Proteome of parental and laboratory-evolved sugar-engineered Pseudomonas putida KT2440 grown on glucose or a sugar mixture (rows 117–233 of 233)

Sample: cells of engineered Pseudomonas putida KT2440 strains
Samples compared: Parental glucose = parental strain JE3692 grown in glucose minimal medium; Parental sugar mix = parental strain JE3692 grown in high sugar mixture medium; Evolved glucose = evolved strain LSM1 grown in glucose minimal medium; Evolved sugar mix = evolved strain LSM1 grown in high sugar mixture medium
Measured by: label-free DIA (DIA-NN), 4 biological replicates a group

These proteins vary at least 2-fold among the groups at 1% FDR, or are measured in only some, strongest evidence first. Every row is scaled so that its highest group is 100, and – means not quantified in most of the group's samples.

Gamma-glutamyltransferase (ggt-2): Parental glucose = 100, Parental sugar mix = 24, Evolved glucose = 77, Evolved sugar mix = 61; L-lactate transporter (lctP): Parental glucose = 10, Parental sugar mix = 47, Evolved glucose = –, Evolved sugar mix = 100; Branched-chain amino acid ABC transporter, ATP-binding protein (PP_4863): Parental glucose = 76, Parental sugar mix = –, Evolved glucose = 100, Evolved sugar mix = 26; Glutaminase-asparaginase (ansB): Parental glucose = 35, Parental sugar mix = 98, Evolved glucose = 38, Evolved sugar mix = 100; Porin D (oprD): Parental glucose = 68, Parental sugar mix = 29, Evolved glucose = 100, Evolved sugar mix = 72; N-methylproline demethylase, putative (PP_4753): Parental glucose = 68, Parental sugar mix = 42, Evolved glucose = 100, Evolved sugar mix = 22; Copper resistance protein B (copB): Parental glucose = 36, Parental sugar mix = 17, Evolved glucose = 100, Evolved sugar mix = 42; 3-isopropylmalate dehydratase small subunit (leuD): Parental glucose = 40, Parental sugar mix = 73, Evolved glucose = 35, Evolved sugar mix = 100; 3-isopropylmalate dehydrogenase (leuB): Parental glucose = 33, Parental sugar mix = 68, Evolved glucose = 32, Evolved sugar mix = 100; SH3b domain-containing protein (PP_1245): Parental glucose = 97, Parental sugar mix = 100, Evolved glucose = 21, Evolved sugar mix = 31; RNA polymerase sigma factor RpoS (rpoS): Parental glucose = 100, Parental sugar mix = 75, Evolved glucose = 53, Evolved sugar mix = 34; Flagellar P-ring protein (flgI): Parental glucose = 20, Parental sugar mix = 32, Evolved glucose = 100, Evolved sugar mix = 86.
Cytochrome c4 (PP_0126): Parental glucose = 25, Parental sugar mix = 41, Evolved glucose = 57, Evolved sugar mix = 100; Site-determining protein (fleN): Parental glucose = 31, Parental sugar mix = 20, Evolved glucose = 85, Evolved sugar mix = 100; OmpA family protein (PP_4669): Parental glucose = 100, Parental sugar mix = 88, Evolved glucose = 31, Evolved sugar mix = 24; Quinoprotein alcohol dehydrogenase PedE (pedE): Parental glucose = 97, Parental sugar mix = 39, Evolved glucose = 56, Evolved sugar mix = 100; Cytochrome c5 (PP_5267): Parental glucose = 25, Parental sugar mix = 66, Evolved glucose = 79, Evolved sugar mix = 100; Uncharacterized protein (PP_1959): Parental glucose = 98, Parental sugar mix = 100, Evolved glucose = 14, Evolved sugar mix = 18; GNAT family N-acetyltransferase (PP_4942): Parental glucose = 86, Parental sugar mix = 100, Evolved glucose = 87, Evolved sugar mix = 14; Metal ABC transporter substrate-binding protein (PP_3804): Parental glucose = –, Parental sugar mix = 23, Evolved glucose = 83, Evolved sugar mix = 100; Transporter, sodium/sulfate symporter family (PP_3931): Parental glucose = 16, Parental sugar mix = 100, Evolved glucose = 43, Evolved sugar mix = 57; DNA helicase-related protein (PP_3691): Parental glucose = 100, Parental sugar mix = 87, Evolved glucose = 31, Evolved sugar mix = 22; Methylenetetrahydrofolate reductase (metF): Parental glucose = 100, Parental sugar mix = 77, Evolved glucose = 29, Evolved sugar mix = 32; Biotin synthase (bioB): Parental glucose = 100, Parental sugar mix = 59, Evolved glucose = 21, Evolved sugar mix = –.
Glycine dehydrogenase (decarboxylating) 1 (gcvP1): Parental glucose = 81, Parental sugar mix = 100, Evolved glucose = 45, Evolved sugar mix = 37; Ribulose-phosphate 3-epimerase (rpe): Parental glucose = 34, Parental sugar mix = 85, Evolved glucose = 67, Evolved sugar mix = 100; Glycosyl transferase, putative (PP_1786): Parental glucose = 81, Parental sugar mix = 100, Evolved glucose = 37, Evolved sugar mix = 42; Response regulator (PP_0888): Parental glucose = 26, Parental sugar mix = 46, Evolved glucose = 58, Evolved sugar mix = 100; Sulfonate ABC transporter, periplasmic sulfonate-binding protein SsuA (ssuA): Parental glucose = –, Parental sugar mix = 15, Evolved glucose = –, Evolved sugar mix = 100; Medium-chain-fatty-acid CoA ligase (PP_0763): Parental glucose = 60, Parental sugar mix = 35, Evolved glucose = 100, Evolved sugar mix = 91; 5-methyltetrahydrofolate--homocysteine methyltransferase (metH): Parental glucose = 98, Parental sugar mix = 100, Evolved glucose = 40, Evolved sugar mix = 30; 2-keto-3-deoxy-L-arabonate dehydratase (JBx_256584): Parental glucose = 40, Parental sugar mix = 39, Evolved glucose = 100, Evolved sugar mix = 89; Isocitrate lyase (aceA): Parental glucose = 71, Parental sugar mix = 29, Evolved glucose = 100, Evolved sugar mix = 64; Adhesin (PP_0765): Parental glucose = 78, Parental sugar mix = 27, Evolved glucose = 100, Evolved sugar mix = 84; SPFH domain/Band 7 family protein (PP_4834): Parental glucose = 71, Parental sugar mix = 100, Evolved glucose = 33, Evolved sugar mix = 33; 2-isopropylmalate synthase (leuA): Parental glucose = 51, Parental sugar mix = 100, Evolved glucose = 35, Evolved sugar mix = 87.
Quinone reductase (chrR): Parental glucose = 56, Parental sugar mix = 26, Evolved glucose = 65, Evolved sugar mix = 100; Carbon-nitrogen hydrolase family protein (PP_3019): Parental glucose = 100, Parental sugar mix = 100, Evolved glucose = 31, Evolved sugar mix = 39; Flagellar hook-associated protein 2 (fliD): Parental glucose = 100, Parental sugar mix = 80, Evolved glucose = 31, Evolved sugar mix = 44; Large-conductance mechanosensitive channel (mscL): Parental glucose = 30, Parental sugar mix = 46, Evolved glucose = 22, Evolved sugar mix = 100; Response regulator (PP_0563): Parental glucose = 21, Parental sugar mix = 100, Evolved glucose = –, Evolved sugar mix = –; Aldehyde dehydrogenase family protein (PP_2585): Parental glucose = –, Parental sugar mix = 57, Evolved glucose = –, Evolved sugar mix = 100; Sulfatase N-terminal domain-containing protein (PP_1838): Parental glucose = 100, Parental sugar mix = 45, Evolved glucose = 74, Evolved sugar mix = 23; Flagellar hook-associated protein FlgK (flgK): Parental glucose = 54, Parental sugar mix = 33, Evolved glucose = 75, Evolved sugar mix = 100; Flagellar biosynthetic protein FlhF (flhF): Parental glucose = 51, Parental sugar mix = 30, Evolved glucose = 100, Evolved sugar mix = 90; Transcriptional factor-related protein (PP_0173): Parental glucose = 28, Parental sugar mix = 100, Evolved glucose = –, Evolved sugar mix = –; L-arabinolactonase (JBx_256582): Parental glucose = 52, Parental sugar mix = 44, Evolved glucose = 87, Evolved sugar mix = 100; Major facilitator family transporter (PP_2651): Parental glucose = –, Parental sugar mix = 28, Evolved glucose = –, Evolved sugar mix = 100.
ABC transporter, periplasmic binding protein (PP_0170): Parental glucose = –, Parental sugar mix = –, Evolved glucose = 21, Evolved sugar mix = 100; Aminotransferase, class I (PP_0858): Parental glucose = 20, Parental sugar mix = 100, Evolved glucose = 90, Evolved sugar mix = 95; Imelysin-like domain-containing protein (PP_0913): Parental glucose = 42, Parental sugar mix = 48, Evolved glucose = 100, Evolved sugar mix = 71; NAD(P)H quinone oxidoreductase, putative (PP_3720): Parental glucose = 31, Parental sugar mix = 91, Evolved glucose = 96, Evolved sugar mix = 100; Sugar ABC transporter, ATP-binding subunit (PP_1018): Parental glucose = 100, Parental sugar mix = 48, Evolved glucose = 79, Evolved sugar mix = 58; Polyhydroxyalkanoate granule-associated protein GA2 (PP_5007): Parental glucose = 35, Parental sugar mix = 21, Evolved glucose = 55, Evolved sugar mix = 100; 2-ketoglutarate semialdehyde dehydrogenase (JBx_256585): Parental glucose = 59, Parental sugar mix = 50, Evolved glucose = 86, Evolved sugar mix = 100; Uncharacterized protein (PP_1795): Parental glucose = 100, Parental sugar mix = 83, Evolved glucose = 60, Evolved sugar mix = 34; Ferroxidase (bfr): Parental glucose = 34, Parental sugar mix = 54, Evolved glucose = 26, Evolved sugar mix = 100; Aspartyl/asparaginy/proline hydroxylase domain-containing protein (PP_4570): Parental glucose = 32, Parental sugar mix = 100, Evolved glucose = 32, Evolved sugar mix = 30; Type VI secretion system baseplate subunit TssK (PP_3093): Parental glucose = 58, Parental sugar mix = 23, Evolved glucose = 100, Evolved sugar mix = 98; N-carbamoyl-beta-alanine amidohydrolase, putative (PP_4034): Parental glucose = 69, Parental sugar mix = 29, Evolved glucose = 81, Evolved sugar mix = 100.
Polyamine ABC transporter, periplasmic polyamine-binding protein (PP_0412): Parental glucose = 80, Parental sugar mix = 31, Evolved glucose = 100, Evolved sugar mix = 48; Dihydroorotate dehydrogenase family protein (PP_4038): Parental glucose = 63, Parental sugar mix = 33, Evolved glucose = 76, Evolved sugar mix = 100; Arginine/ornithine antiporter (arcD): Parental glucose = 25, Parental sugar mix = 98, Evolved glucose = 71, Evolved sugar mix = 100; Rrf2 family protein (PP_0841): Parental glucose = 100, Parental sugar mix = 73, Evolved glucose = 24, Evolved sugar mix = 83; Histidine kinase (PP_0887): Parental glucose = 25, Parental sugar mix = 31, Evolved glucose = 28, Evolved sugar mix = 100; D-2-hydroxyglutarate dehydrogenase (ydiJ): Parental glucose = 97, Parental sugar mix = 100, Evolved glucose = 59, Evolved sugar mix = 36; tRNA uridine(34) hydroxylase (trhO): Parental glucose = 94, Parental sugar mix = 100, Evolved glucose = 73, Evolved sugar mix = 36; NH(3)-dependent NAD(+) synthetase (nadE): Parental glucose = 58, Parental sugar mix = 42, Evolved glucose = 72, Evolved sugar mix = 100; DNA translocase FtsK (ftsK): Parental glucose = 100, Parental sugar mix = 96, Evolved glucose = 38, Evolved sugar mix = 35; OsmC family protein (PP_0425): Parental glucose = 66, Parental sugar mix = 33, Evolved glucose = 100, Evolved sugar mix = 83; Carbon-nitrogen hydrolase family protein (PP_0859): Parental glucose = 30, Parental sugar mix = 76, Evolved glucose = 77, Evolved sugar mix = 100; Metal ABC transporter ATPase (PP_2731): Parental glucose = 61, Parental sugar mix = 26, Evolved glucose = 87, Evolved sugar mix = 100.
ISPpu8, transposase (PP_1865): Parental glucose = 100, Parental sugar mix = 95, Evolved glucose = 87, Evolved sugar mix = 29; Acyl-CoA dehydrogenase, putative (PP_0368): Parental glucose = 100, Parental sugar mix = 74, Evolved glucose = 42, Evolved sugar mix = 40; Sensor histidine kinase/response regulator (PP_3761): Parental glucose = 100, Parental sugar mix = 47, Evolved glucose = 41, Evolved sugar mix = 40; Heat-shock protein IbpA (ibpA): Parental glucose = 90, Parental sugar mix = 100, Evolved glucose = 59, Evolved sugar mix = 40; Membrane fusion protein (PP_5206): Parental glucose = 43, Parental sugar mix = 80, Evolved glucose = 74, Evolved sugar mix = 100; Uncharacterized protein (PP_3904): Parental glucose = 68, Parental sugar mix = 100, Evolved glucose = 39, Evolved sugar mix = 39; DNA-binding stress protein, putative (PP_1210): Parental glucose = 37, Parental sugar mix = 62, Evolved glucose = 85, Evolved sugar mix = 100; Glycosyl transferase, group 2 family protein (PP_1792): Parental glucose = 100, Parental sugar mix = 78, Evolved glucose = 60, Evolved sugar mix = 38; Cadmium translocating P-type ATPase (cadA-2): Parental glucose = 41, Parental sugar mix = 39, Evolved glucose = 100, Evolved sugar mix = 61; Antioxidant protein LsfA (lsfA): Parental glucose = 33, Parental sugar mix = 48, Evolved glucose = 46, Evolved sugar mix = 100; Periplasmic binding protein, putative (PP_3954): Parental glucose = 100, Parental sugar mix = 41, Evolved glucose = 63, Evolved sugar mix = 43; Phosphomannomutase/phosphoglucomutase (algC): Parental glucose = 100, Parental sugar mix = 74, Evolved glucose = 64, Evolved sugar mix = 36.
Glutamate synthase, small subunit, putative (PP_4037): Parental glucose = 69, Parental sugar mix = 34, Evolved glucose = 84, Evolved sugar mix = 100; PasA protein (PP_2140): Parental glucose = 31, Parental sugar mix = 44, Evolved glucose = 89, Evolved sugar mix = 100; Cytochrome c-type protein (PP_3823): Parental glucose = –, Parental sugar mix = 44, Evolved glucose = 100, Evolved sugar mix = 38; Thiamine triphosphatase (PP_5187): Parental glucose = 60, Parental sugar mix = 100, Evolved glucose = 48, Evolved sugar mix = 33; Branched-chain amino acid ABC transporter, ATP-binding protein (braG): Parental glucose = 100, Parental sugar mix = 33, Evolved glucose = 91, Evolved sugar mix = 51; Lipoyl synthase (lipA): Parental glucose = 100, Parental sugar mix = 89, Evolved glucose = 73, Evolved sugar mix = 47; Outer membrane protein OprE3 (oprQ): Parental glucose = 49, Parental sugar mix = 100, Evolved glucose = 50, Evolved sugar mix = 71; Sugar ABC transporter, permease protein (PP_1016): Parental glucose = 100, Parental sugar mix = 48, Evolved glucose = 97, Evolved sugar mix = 69; Chaperone protein ClpB (clpB): Parental glucose = 50, Parental sugar mix = 96, Evolved glucose = 85, Evolved sugar mix = 100; Glycine oxidase (thiO): Parental glucose = 46, Parental sugar mix = 91, Evolved glucose = 87, Evolved sugar mix = 100; Porin E (oprE): Parental glucose = 47, Parental sugar mix = 73, Evolved glucose = 69, Evolved sugar mix = 100; GTPase HflX (hflX): Parental glucose = 100, Parental sugar mix = 85, Evolved glucose = 47, Evolved sugar mix = 39.
Sulfate/thiosulfate import ATP-binding protein CysA (cysA): Parental glucose = 39, Parental sugar mix = 63, Evolved glucose = 67, Evolved sugar mix = 100; Rhs-related protein (PP_3108): Parental glucose = 100, Parental sugar mix = 48, Evolved glucose = 85, Evolved sugar mix = 83; DUF5064 domain-containing protein (PP_0998): Parental glucose = 44, Parental sugar mix = 75, Evolved glucose = 91, Evolved sugar mix = 100; Glutamine amidotransferase, class I (PP_1842): Parental glucose = 79, Parental sugar mix = 41, Evolved glucose = 100, Evolved sugar mix = 91; Bifunctional protein GlmU (glmU): Parental glucose = 100, Parental sugar mix = 67, Evolved glucose = 50, Evolved sugar mix = 42; Quinone oxidoreductase (qor-1): Parental glucose = 56, Parental sugar mix = 44, Evolved glucose = 98, Evolved sugar mix = 100; Response regulator (PP_5324): Parental glucose = 57, Parental sugar mix = 100, Evolved glucose = –, Evolved sugar mix = –; Glycine betaine/L-proline ABC transporter, periplasmic binding protein (PP_0296): Parental glucose = 87, Parental sugar mix = 43, Evolved glucose = 100, Evolved sugar mix = 77; Homocysteine S-methyltransferase family protein (PP_0658): Parental glucose = 41, Parental sugar mix = 59, Evolved glucose = 76, Evolved sugar mix = 100; Cytochrome C (PP_1659): Parental glucose = 100, Parental sugar mix = 41, Evolved glucose = –, Evolved sugar mix = 89; FixH family protein (PP_4260): Parental glucose = 47, Parental sugar mix = 88, Evolved glucose = 69, Evolved sugar mix = 100; Peptidase M14 domain-containing protein (PP_2364): Parental glucose = 67, Parental sugar mix = 48, Evolved glucose = 100, Evolved sugar mix = 86.
DNA-binding protein HU-alpha (hupA): Parental glucose = 100, Parental sugar mix = 49, Evolved glucose = 92, Evolved sugar mix = 61; DUF4399 domain-containing protein (PP_5156): Parental glucose = 100, Parental sugar mix = 82, Evolved glucose = 57, Evolved sugar mix = 47; Outer membrane protein H1 (oprH): Parental glucose = 50, Parental sugar mix = 84, Evolved glucose = 53, Evolved sugar mix = 100; Amino-acid acetyltransferase (argA): Parental glucose = 77, Parental sugar mix = 100, Evolved glucose = 95, Evolved sugar mix = 46; Iron ABC transporter, periplasmic iron-binding protein, putative (PP_4881): Parental glucose = 48, Parental sugar mix = 70, Evolved glucose = 100, Evolved sugar mix = 86; Arsenate reductase (arsC-1): Parental glucose = 45, Parental sugar mix = 100, Evolved glucose = 77, Evolved sugar mix = 73; Aminomethyltransferase (gcvT-1): Parental glucose = 100, Parental sugar mix = 96, Evolved glucose = 49, Evolved sugar mix = 69; PhoH family protein (PP_1291): Parental glucose = 49, Parental sugar mix = 54, Evolved glucose = 79, Evolved sugar mix = 100; Alginate biosynthesis transcriptional activator (algZ): Parental glucose = –, Parental sugar mix = –, Evolved glucose = 100, Evolved sugar mix = 85.